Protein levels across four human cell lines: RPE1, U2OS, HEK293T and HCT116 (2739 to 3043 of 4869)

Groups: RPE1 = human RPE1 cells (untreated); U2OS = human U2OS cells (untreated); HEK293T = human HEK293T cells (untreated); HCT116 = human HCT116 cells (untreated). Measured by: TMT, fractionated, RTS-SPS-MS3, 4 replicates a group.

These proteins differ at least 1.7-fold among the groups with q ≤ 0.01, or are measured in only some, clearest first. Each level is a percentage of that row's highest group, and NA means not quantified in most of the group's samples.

gene	accession	name	RPE1	U2OS	HEK293T	HCT116
NUCB1	Q02818	Nucleobindin-1	100	33	35	57
CSNK1A1	P48729	Casein kinase I isoform alpha	63	46	60	100
ALDH16A1	Q8IZ83	Aldehyde dehydrogenase family 16 member A1	100	63	46	46
PTPN2	P17706	Tyrosine-protein phosphatase non-receptor type 2	49	95	52	100
ODC1	P11926	Ornithine decarboxylase	55	33	44	100
VPS37B	Q9H9H4	Vacuolar protein sorting-associated protein 37B	100	74	38	80
DCTN3	O75935	Dynactin subunit 3	100	62	53	36
XPO4	Q9C0E2	Exportin-4	93	48	66	100
RIOX2	Q8IUF8	Ribosomal oxygenase 2	38	81	98	100
SDF2L1	Q9HCN8	Stromal cell-derived factor 2-like protein 1	78	100	45	18
RAD54B	Q9Y620	DNA repair and recombination protein RAD54B	49	42	79	100
DYNC1H1	Q14204	Cytoplasmic dynein 1 heavy chain 1	100	55	59	48
TET2	Q6N021	Methylcytosine dioxygenase TET2	80	100	39	30
BACH1	O14867	Transcription regulator protein BACH1	58	100	48	36
ADAM10	O14672	Disintegrin and metalloproteinase domain-containing protein 10	92	100	35	92
MCL1	Q07820	Induced myeloid leukemia cell differentiation protein Mcl-1	54	51	100	37
LPCAT3	Q6P1A2	Lysophospholipid acyltransferase 5	41	100	51	73
HECTD1	Q9ULT8	E3 ubiquitin-protein ligase HECTD1	84	45	68	100
YTHDF1	Q9BYJ9	YTH domain-containing family protein 1	44	100	52	56
CCNL1	Q9UK58	Cyclin-L1	51	41	54	100
BORCS6	Q96GS4	BLOC-1-related complex subunit 6	76	40	100	63
NCAPH	Q15003	Condensin complex subunit 2	67	100	74	47
CCDC57	Q2TAC2	Coiled-coil domain-containing protein 57	100	39	32	53
TMCC1	O94876	Transmembrane and coiled-coil domains protein 1	57	100	41	49
TIMM8B	Q9Y5J9	Mitochondrial import inner membrane translocase subunit Tim8 B	43	25	100	47
STX12	Q86Y82	Syntaxin-12	58	41	100	44
BCKDHB	P21953	2-oxoisovalerate dehydrogenase subunit beta, mitochondrial	100	59	94	35
NMD3	Q96D46	60S ribosomal export protein NMD3	42	41	59	100
MORC3	Q14149	MORC family CW-type zinc finger protein 3	72	44	94	100
PPP2R2D	Q66LE6	Serine/threonine-protein phosphatase 2A 55 kDa regulatory subunit B delta isoform	100	44	60	36
FAM98C	Q17RN3	Protein FAM98C	39	100	57	49
PFN2	P35080	Profilin-2	100	82	43	55
FKBP5	Q13451	Peptidyl-prolyl cis-trans isomerase FKBP5	58	48	75	100
PRKAR1B	P31321	cAMP-dependent protein kinase type I-beta regulatory subunit	100	28	55	65
AP3D1	O14617	AP-3 complex subunit delta-1	92	48	80	100
CHAF1A	Q13111	Chromatin assembly factor 1 subunit A	56	46	95	100
LRRFIP1	Q32MZ4	Leucine-rich repeat flightless-interacting protein 1	100	62	48	85
CD47	Q08722	Leukocyte surface antigen CD47	100	45	80	53
FANCI	Q9NVI1	Fanconi anemia group I protein	41	67	100	68
FNIP1	Q8TF40	Folliculin-interacting protein 1	100	85	46	42
SMARCD3	Q6STE5	SWI/SNF-related matrix-associated actin-dependent regulator of chromatin subfamily D member 3	100	56	34	46
DYNLL2	Q96FJ2	Dynein light chain 2, cytoplasmic	28	100	22	88
TAF5L	O75529	TAF5-like RNA polymerase II p300/CBP-associated factor-associated factor 65 kDa subunit 5L	43	63	100	64
BMS1	Q14692	Ribosome biogenesis protein BMS1 homolog	45	89	74	100
SLTM	Q9NWH9	SAFB-like transcription modulator	56	100	48	81
PPCDC	Q96CD2	Phosphopantothenoylcysteine decarboxylase	40	50	100	73
TRMT1	Q9NXH9	tRNA (guanine(26)-N(2))-dimethyltransferase	46	52	59	100
TATDN2	Q93075	3'-5' RNA nuclease TATDN2	36	41	100	37
MGME1	Q9BQP7	Mitochondrial genome maintenance exonuclease 1	45	77	69	100
RSU1	Q15404	Ras suppressor protein 1	100	57	49	32
IPO8	O15397	Importin-8	62	47	100	61
KDM5C	P41229	Lysine-specific demethylase 5C	65	62	100	47
COMT	P21964	Catechol O-methyltransferase	100	93	43	47
ZMIZ1	Q9ULJ6	Zinc finger MIZ domain-containing protein 1	100	65	46	44
ZNF622	Q969S3	Cytoplasmic 60S subunit biogenesis factor ZNF622	41	56	49	100
COMMD5	Q9GZQ3	COMM domain-containing protein 5	69	100	51	43
APAF1	O14727	Apoptotic protease-activating factor 1	100	58	73	45
PAXBP1	Q9Y5B6	PAX3- and PAX7-binding protein 1	46	56	100	85
DERA	Q9Y315	Deoxyribose-phosphate aldolase	100	62	45	48
DCAF15	Q66K64	DDB1- and CUL4-associated factor 15	42	54	80	100
B3GAT3	O94766	Galactosylgalactosylxylosylprotein 3-beta-glucuronosyltransferase 3	100	38	66	60
DPP9	Q86TI2	Dipeptidyl peptidase 9	100	47	49	79
D2HGDH	Q8N465	D-2-hydroxyglutarate dehydrogenase, mitochondrial	60	39	80	100
ARHGEF7	Q14155	Rho guanine nucleotide exchange factor 7	74	48	47	100
UBE2O	Q9C0C9	(E3-independent) E2 ubiquitin-conjugating enzyme	49	69	100	100
CAB39L	Q9H9S4	Calcium-binding protein 39-like	100	63	38	55
WDR54	Q9H977	WD repeat-containing protein 54	91	45	100	44
RABGAP1	Q9Y3P9	Rab GTPase-activating protein 1	100	62	73	48
PGAM5	Q96HS1	Serine/threonine-protein phosphatase PGAM5, mitochondrial	47	65	92	100
CASP2	P42575	Caspase-2	58	44	100	61
HMGA2	P52926	High mobility group protein HMGI-C	95	42	60	100
POFUT2	Q9Y2G5	GDP-fucose protein O-fucosyltransferase 2	100	44	47	49
ABCC5	O15440	ATP-binding cassette sub-family C member 5	44	100	95	45
ECHS1	P30084	Enoyl-CoA hydratase, mitochondrial	100	80	77	42
LEMD2	Q8NC56	LEM domain-containing protein 2	100	54	47	52
TMOD2	Q9NZR1	Tropomodulin-2	100	51	64	37
DFFA	O00273	DNA fragmentation factor subunit alpha	45	57	100	69
PLOD3	O60568	Multifunctional procollagen lysine hydroxylase and glycosyltransferase LH3	100	99	47	59
CHEK1	O14757	Serine/threonine-protein kinase Chk1	57	45	79	100
CEP170B	Q9Y4F5	Centrosomal protein of 170 kDa protein B	100	39	55	67
LIN9	Q5TKA1	Protein lin-9 homolog	52	63	100	48
SAV1	Q9H4B6	Protein salvador homolog 1	38	100	71	85
UQCRH	P07919	Cytochrome b-c1 complex subunit 6, mitochondrial	37	90	53	100
BPNT2	Q9NX62	Golgi-resident adenosine 3',5'-bisphosphate 3'-phosphatase	100	48	38	48
IP6K1	Q92551	Inositol hexakisphosphate kinase 1	67	74	100	41
CMTM7	Q96FZ5	CKLF-like MARVEL transmembrane domain-containing protein 7	70	44	31	100
DDX20	Q9UHI6	Probable ATP-dependent RNA helicase DDX20	47	72	100	79
PHF6	Q8IWS0	PHD finger protein 6	38	38	100	50
GBF1	Q92538	Golgi-specific brefeldin A-resistance guanine nucleotide exchange factor 1	100	50	49	53
PCLAF	Q15004	PCNA-associated factor	52	100	40	63
UBE2L3	P68036	Ubiquitin-conjugating enzyme E2 L3	63	100	30	37
VRK2	Q86Y07	Serine/threonine-protein kinase VRK2	46	100	47	50
MANBA	O00462	Beta-mannosidase	73	45	54	100
POLR3F	Q9H1D9	DNA-directed RNA polymerase III subunit RPC6	45	49	100	76
HSP90B1	P14625	Endoplasmin	100	64	46	83
SMN1	Q16637	Survival motor neuron protein	37	53	82	100
TCEAL4	Q96EI5	Transcription elongation factor A protein-like 4	99	50	100	41
TTF2	Q9UNY4	Transcription termination factor 2	45	82	100	74
AGPAT2	O15120	1-acyl-sn-glycerol-3-phosphate acyltransferase beta	72	72	44	100
FAM50A	Q14320	Protein FAM50A	59	56	100	39
TMUB2	Q71RG4	Transmembrane and ubiquitin-like domain-containing protein 2	48	100	51	36
ELAC2	Q9BQ52	Zinc phosphodiesterase ELAC protein 2	43	49	91	100
HMGB3	O15347	High mobility group protein B3	49	53	100	52
NUDT1	P36639	Oxidized purine nucleoside triphosphate hydrolase	49	100	47	34
ERO1B	Q86YB8	ERO1-like protein beta	38	43	100	43
RP2	O75695	Protein XRP2	100	86	66	39
CAMKK2	Q96RR4	Calcium/calmodulin-dependent protein kinase kinase 2	70	41	100	70
AP2M1	Q96CW1	AP-2 complex subunit mu	100	81	44	59
STRN	O43815	Striatin	65	100	55	47
PSTPIP2	Q9H939	Proline-serine-threonine phosphatase-interacting protein 2	32	100	44	73
NCKIPSD	Q9NZQ3	NCK-interacting protein with SH3 domain	85	48	100	58
SEC24C	P53992	Protein transport protein Sec24C	94	100	50	47
UHRF1	Q96T88	E3 ubiquitin-protein ligase UHRF1	62	42	59	100
NEO1	Q92859	Neogenin	37	77	100	91
USP39	Q53GS9	Ubiquitin carboxyl-terminal hydrolase 39	43	68	80	100
BAZ2A	Q9UIF9	Bromodomain adjacent to zinc finger domain protein 2A	46	74	89	100
TINF2	Q9BSI4	TERF1-interacting nuclear factor 2	53	100	45	40
NT5C3B	Q969T7	7-methylguanosine phosphate-specific 5'-nucleotidase	53	40	100	59
SCPEP1	Q9HB40	Retinoid-inducible serine carboxypeptidase	44	54	100	62
PWP2	Q15269	Periodic tryptophan protein 2 homolog	45	58	74	100
MTDH	Q86UE4	Protein LYRIC	89	45	72	100
PACS2	Q86VP3	Phosphofurin acidic cluster sorting protein 2	71	31	87	100
NEU1	Q99519	Sialidase-1	100	82	38	42
ARHGAP32	A7KAX9	Rho GTPase-activating protein 32	59	40	57	100
SPPL2A	Q8TCT8	Signal peptide peptidase-like 2A	100	77	37	61
HIRA	P54198	Protein HIRA	53	71	100	43
RPA2	P15927	Replication protein A 32 kDa subunit	46	47	100	63
TRAF5	O00463	TNF receptor-associated factor 5	100	44	42	44
APOO	Q9BUR5	MICOS complex subunit MIC26	58	42	100	68
YAP1	P46937	Transcriptional coactivator YAP1	100	84	41	57
CUL4B	K4DI93	Cullin 4B, isoform CRA_e	100	48	76	60
ZDHHC20	Q5W0Z9	Palmitoyltransferase ZDHHC20	65	47	38	100
VRK3	Q8IV63	Serine/threonine-protein kinase VRK3	42	59	100	81
FTSJ3	Q8IY81	pre-rRNA 2'-O-ribose RNA methyltransferase FTSJ3	47	80	76	100
KNTC1	P50748	Kinetochore-associated protein 1	100	83	79	47
LSM14B	Q9BX40	Protein LSM14 homolog B	43	100	46	68
NOL10	Q9BSC4	Nucleolar protein 10	43	86	72	100
ATXN1L	P0C7T5	Ataxin-1-like	53	100	43	41
EFL1	Q7Z2Z2	Elongation factor-like GTPase 1	100	79	63	48
TANGO6	Q9C0B7	Transport and Golgi organization protein 6 homolog	68	58	100	43
GRSF1	Q12849	G-rich sequence factor 1	48	77	61	100
SCRIB	Q14160	Protein scribble homolog	49	100	62	48
IARS2	Q9NSE4	Isoleucine--tRNA ligase, mitochondrial	48	69	100	84
C1orf52	Q8N6N3	UPF0690 protein C1orf52	40	47	100	78
EIF2S1	P05198	Eukaryotic translation initiation factor 2 subunit 1	58	100	46	80
RIDA	P52758	2-iminobutanoate/2-iminopropanoate deaminase	47	33	89	100
MPG	P29372	DNA-3-methyladenine glycosylase	81	58	100	45
HMGN1	P05114	Non-histone chromosomal protein HMG-14	68	35	100	94
CHD1	O14646	Chromodomain-helicase-DNA-binding protein 1	46	64	100	96
MFHAS1	Q9Y4C4	Malignant fibrous histiocytoma-amplified sequence 1	35	67	46	100
ARMC10	Q8N2F6	Armadillo repeat-containing protein 10	75	100	45	84
PPFIA3	O75145	Liprin-alpha-3	35	74	100	79
DDX50	Q9BQ39	ATP-dependent RNA helicase DDX50	91	96	100	44
ZNF668	Q96K58	Zinc finger protein 668	63	40	70	100
SPC25	Q9HBM1	Kinetochore protein Spc25	81	100	40	31
SIPA1	Q96FS4	Signal-induced proliferation-associated protein 1	51	100	43	69
STAU2	Q9NUL3	Double-stranded RNA-binding protein Staufen homolog 2	67	100	68	42
FKBP3	Q00688	Peptidyl-prolyl cis-trans isomerase FKBP3	61	100	69	44
NOPCHAP1	Q8N5I9	NOP protein chaperone 1	53	37	100	69
PARD3	Q8TEW0	Partitioning defective 3 homolog	47	100	50	62
MAP7D3	Q8IWC1	MAP7 domain-containing protein 3	95	44	100	54
TOP2A	P11388	DNA topoisomerase 2-alpha	62	100	68	44
DYNLRB1	Q9NP97	Dynein light chain roadblock-type 1	100	54	56	38
CEP44	Q9C0F1	Centrosomal protein of 44 kDa	87	100	87	37
STIP1	P31948	Stress-induced-phosphoprotein 1	48	78	78	100
NR2F1	P10589	COUP transcription factor 1	100	37	70	68
CHSY1	Q86X52	Chondroitin sulfate synthase 1	100	52	49	45
LUC7L2	Q9Y383	Putative RNA-binding protein Luc7-like 2	40	46	100	67
VARS1	P26640	Valine--tRNA ligase	68	83	49	100
TRADD	Q15628	Tumor necrosis factor receptor type 1-associated DEATH domain protein	100	56	38	42
TUT1	Q9H6E5	Speckle targeted PIP5K1A-regulated poly(A) polymerase	46	100	61	63
RNF168	Q8IYW5	E3 ubiquitin-protein ligase RNF168	45	89	100	80
LLPH	Q9BRT6	Protein LLP homolog	41	52	42	100
VTI1B	Q9UEU0	Vesicle transport through interaction with t-SNAREs homolog 1B	71	100	50	43
IFT27	Q9BW83	Intraflagellar transport protein 27 homolog	74	72	100	31
LTBP4	Q8N2S1	Latent-transforming growth factor beta-binding protein 4	71	100	36	74
FLII	Q13045	Protein flightless-1 homolog	100	69	48	73
GUSB	P08236	Beta-glucuronidase	100	100	43	61
DBI	P07108	Acyl-CoA-binding protein	28	87	64	100
ODF2L	Q9ULJ1	Protein BCAP	48	55	100	39
AUH	Q13825	Methylglutaconyl-CoA hydratase, mitochondrial	35	57	66	100
MEX3A	A1L020	RNA-binding protein MEX3A	40	84	100	39
HLTF	Q14527	Helicase-like transcription factor	57	49	100	95
MTMR1	Q13613	Phosphatidylinositol-3-phosphate phosphatase MTMR1	60	45	100	53
PRMT3	O60678	Protein arginine N-methyltransferase 3	45	48	100	65
TMEM126B	Q8IUX1	Complex I assembly factor TMEM126B, mitochondrial	54	43	100	71
TRIM4	Q9C037	E3 ubiquitin-protein ligase TRIM4	100	39	86	68
SGTB	Q96EQ0	Small glutamine-rich tetratricopeptide repeat-containing protein beta	45	90	100	52
RAB8B	Q92930	Ras-related protein Rab-8B	100	96	48	53
C2orf49	Q9BVC5	Ashwin	43	100	71	63
GDE1	Q9NZC3	Glycerophosphodiester phosphodiesterase 1	100	69	78	42
RHOB	P62745	Rho-related GTP-binding protein RhoB	85	100	32	44
ZFYVE26	Q68DK2	Zinc finger FYVE domain-containing protein 26	68	100	75	45
KIN	O60870	DNA/RNA-binding protein KIN17	46	72	100	71
TIMM21	Q9BVV7	Mitochondrial import inner membrane translocase subunit Tim21	60	100	46	88
EXOC3	O60645	Exocyst complex component 3	100	55	76	49
ARAP1	Q96P48	Arf-GAP with Rho-GAP domain, ANK repeat and PH domain-containing protein 1	99	100	53	48
FEZ2	Q9UHY8	Fasciculation and elongation protein zeta-2	100	80	91	43
CWF19L2	Q2TBE0	CWF19-like protein 2	49	62	100	45
FSAF1	Q8NDD1	40S small subunit processome assembly factor 1	40	54	100	80
NHSL3	Q9P206	NHS-like protein 3	100	84	43	59
PTGR2	Q8N8N7	Prostaglandin reductase 2	46	100	32	53
NRDE2	Q9H7Z3	Nuclear exosome regulator NRDE2	52	48	100	76
POLR3D	P05423	DNA-directed RNA polymerase III subunit RPC4	43	49	100	66
PLEKHA7	Q6IQ23	Pleckstrin homology domain-containing family A member 7	36	66	100	47
RAD51AP1	Q96B01	RAD51-associated protein 1	44	71	100	66
NDFIP1	Q9BT67	NEDD4 family-interacting protein 1	100	34	57	55
SUMF2	Q8NBJ7	Inactive C-alpha-formylglycine-generating enzyme 2	100	98	37	48
PSMD9	O00233	26S proteasome non-ATPase regulatory subunit 9	100	85	41	51
SPOUT1	Q5T280	28S rRNA (uridine-N(3))-methyltransferase	43	53	48	100
ENGASE	Q8NFI3	Cytosolic endo-beta-N-acetylglucosaminidase	37	43	100	72
UBL3	O95164	Ubiquitin-like protein 3	100	51	42	53
OSGEP	Q9NPF4	tRNA N6-adenosine threonylcarbamoyltransferase	45	92	100	49
RFC4	P35249	Replication factor C subunit 4	47	69	61	100
GPSM1	Q86YR5	G-protein-signaling modulator 1	100	83	44	38
TMEM9	Q9P0T7	Proton-transporting V-type ATPase complex assembly regulator TMEM9	44	69	100	48
BRD9	Q9H8M2	Bromodomain-containing protein 9	100	43	85	84
SKIC2	Q15477	Superkiller complex protein 2	100	91	93	47
EIF2B3	Q9NR50	Translation initiation factor eIF2B subunit gamma	59	100	73	46
CWC22	Q9HCG8	Pre-mRNA-splicing factor CWC22 homolog	49	62	81	100
LRPPRC	P42704	Leucine-rich PPR motif-containing protein, mitochondrial	49	81	74	100
DNAAF5	Q86Y56	Dynein axonemal assembly factor 5	47	53	91	100
DDX11	Q96FC9	ATP-dependent DNA helicase DDX11	52	42	75	100
ABRAXAS1	Q6UWZ7	BRCA1-A complex subunit Abraxas 1	81	100	94	44
DLGAP5	Q15398	Disks large-associated protein 5	65	100	51	50
THG1L	Q9NWX6	Probable tRNA(His) guanylyltransferase	53	56	42	100
ARFGEF1	Q9Y6D6	Brefeldin A-inhibited guanine nucleotide-exchange protein 1	100	97	68	50
CORO1A	P31146	Coronin-1A	100	69	45	45
YEATS2	Q9ULM3	YEATS domain-containing protein 2	59	43	100	54
TMEM70	Q9BUB7	Transmembrane protein 70, mitochondrial	40	42	62	100
PSMG2	Q969U7	Proteasome assembly chaperone 2	74	44	49	100
DNAJC3	Q13217	DnaJ homolog subfamily C member 3	100	42	48	67
AK2	P54819	Adenylate kinase 2, mitochondrial	39	45	100	70
BPNT1	O95861	3'(2'),5'-bisphosphate nucleotidase 1	46	57	100	55
METTL25	Q8N6Q8	Probable methyltransferase-like protein 25	61	38	100	57
TXNL1	O43396	Thioredoxin-like protein 1	78	68	48	100
CARMIL1	Q5VZK9	F-actin-uncapping protein LRRC16A	58	43	52	100
CAAP1	Q9H8G2	Caspase activity and apoptosis inhibitor 1	61	46	100	80
YIF1A	O95070	Protein YIF1A	95	100	71	42
RALGAPB	Q86X10	Ral GTPase-activating protein subunit beta	49	47	100	53
INPP5F	Q9Y2H2	Phosphatidylinositide phosphatase SAC2	88	80	49	100
NDST1	P52848	Bifunctional heparan sulfate N-deacetylase/N-sulfotransferase 1	100	79	48	46
CAMK2G	Q13555	Calcium/calmodulin-dependent protein kinase type II subunit gamma	87	100	49	57
HMOX1	P09601	Heme oxygenase 1	100	44	51	45
PRKRIP1	Q9H875	PRKR-interacting protein 1	48	100	80	46
OXCT1	P55809	Succinyl-CoA:3-ketoacid coenzyme A transferase 1, mitochondrial	100	97	42	63
ARL6IP1	Q15041	ADP-ribosylation factor-like protein 6-interacting protein 1	100	67	38	38
ARHGEF12	Q9NZN5	Rho guanine nucleotide exchange factor 12	100	49	81	78
PEX19	P40855	Peroxisomal biogenesis factor 19	70	48	100	28
UTP18	Q9Y5J1	U3 small nucleolar RNA-associated protein 18 homolog	47	66	79	100
EIF6	P56537	Eukaryotic translation initiation factor 6	100	96	42	86
PYCR2	Q96C36	Pyrroline-5-carboxylate reductase 2	62	46	98	100
CYB5R3	P00387	NADH-cytochrome b5 reductase 3	94	100	52	55
ATP5MF-PTCD1	G3V325	ATP5MF-PTCD1 readthrough	47	78	91	100
RASSF3	Q86WH2	Ras association domain-containing protein 3	100	56	45	99
IAH1	Q2TAA2	Isoamyl acetate-hydrolyzing esterase 1 homolog	100	35	55	34
EEF1E1	O43324	Eukaryotic translation elongation factor 1 epsilon-1	78	48	100	76
HDDC2	Q7Z4H3	5'-deoxynucleotidase HDDC2	65	31	100	52
TSPYL1	Q9H0U9	Testis-specific Y-encoded-like protein 1	52	38	100	85
SDR39U1	Q9NRG7	Epimerase family protein SDR39U1	53	27	100	54
RABGEF1	Q9UJ41	Rab5 GDP/GTP exchange factor	100	58	72	50
TSPAN6	O43657	Tetraspanin-6	36	62	100	38
CARM1	Q86X55	Histone-arginine methyltransferase CARM1	50	52	61	100
STX16	O14662	Syntaxin-16	81	100	55	42
SSB	P05455	Lupus La protein	53	61	100	48
SPECC1L	Q69YQ0	Cytospin-A	99	100	54	51
RNGTT	O60942	mRNA-capping enzyme	62	49	62	100
TRIP11	Q15643	Thyroid receptor-interacting protein 11	100	47	48	46
KATNA1	O75449	Katanin p60 ATPase-containing subunit A1	44	51	100	63
ATP6V0A2	Q9Y487	V-type proton ATPase 116 kDa subunit a 2	100	49	96	64
DENND4C	Q5VZ89	DENN domain-containing protein 4C	82	49	100	54
CCDC12	Q8WUD4	Coiled-coil domain-containing protein 12	43	58	100	78
SEC63	Q9UGP8	Translocation protein SEC63 homolog	100	79	97	47
LARP1B	A0A3B3ISF0	La-related protein 1B	94	38	84	100
RELCH	Q9P260	RAB11-binding protein RELCH	100	61	75	48
ACADM	P11310	Medium-chain specific acyl-CoA dehydrogenase, mitochondrial	47	49	100	48
CYC1	P08574	Cytochrome c1, heme protein, mitochondrial	50	90	50	100
CCDC14	Q49A88	Coiled-coil domain-containing protein 14	100	69	87	42
AGAP1	Q9UPQ3	Arf-GAP with GTPase, ANK repeat and PH domain-containing protein 1	45	78	68	100
MIX23	Q4VC31	Protein MIX23	49	66	92	100
GABARAPL1	Q9H0R8	Gamma-aminobutyric acid receptor-associated protein-like 1	45	61	100	58
FKBP1A	P62942	Peptidyl-prolyl cis-trans isomerase FKBP1A	100	56	35	39
STIM2	Q9P246	Stromal interaction molecule 2	100	64	43	92
BRPF1	P55201	Peregrin	44	58	100	62
ZNF346	Q9UL40	Zinc finger protein 346	43	69	100	44
MYSM1	Q5VVJ2	Deubiquitinase MYSM1	48	42	100	91
BYSL	Q13895	Bystin	48	75	94	100
CSNK1G2	P78368	Casein kinase I isoform gamma-2	61	39	92	100
TRIM14	Q14142	Tripartite motif-containing protein 14	85	30	49	100
UCHL3	P15374	Ubiquitin carboxyl-terminal hydrolase isozyme L3	68	59	100	34
HUWE1	Q7Z6Z7	E3 ubiquitin-protein ligase HUWE1	77	100	98	50
CASTOR2	A6NHX0	Cytosolic arginine sensor for mTORC1 subunit 2	59	96	100	46
COX15	Q7KZN9	Heme A synthase COX15	58	46	81	100
EXOC1	Q9NV70	Exocyst complex component 1	100	76	78	47
SLC9A1	P19634	Sodium/hydrogen exchanger 1	100	93	60	45
ZKSCAN4	Q969J2	Zinc finger protein with KRAB and SCAN domains 4	37	36	100	47
ZKSCAN8	Q15776	Zinc finger protein with KRAB and SCAN domains 8	43	44	100	55
ATAD3A	Q9NVI7	ATPase family AAA domain-containing protein 3A	76	46	83	100
PDCD2L	Q9BRP1	Programmed cell death protein 2-like	48	61	92	100
AVEN	Q9NQS1	Cell death regulator Aven	100	43	51	49
GOLPH3L	Q9H4A5	Golgi phosphoprotein 3-like	64	41	100	57
PTK7	Q13308	Inactive tyrosine-protein kinase 7	93	88	50	100
TGS1	Q96RS0	Trimethylguanosine synthase	49	59	100	86
KCTD10	Q9H3F6	BTB/POZ domain-containing adapter for CUL3-mediated RhoA degradation protein 3	100	46	64	71
METTL16	Q86W50	RNA N(6)-adenosine-methyltransferase METTL16	47	48	94	100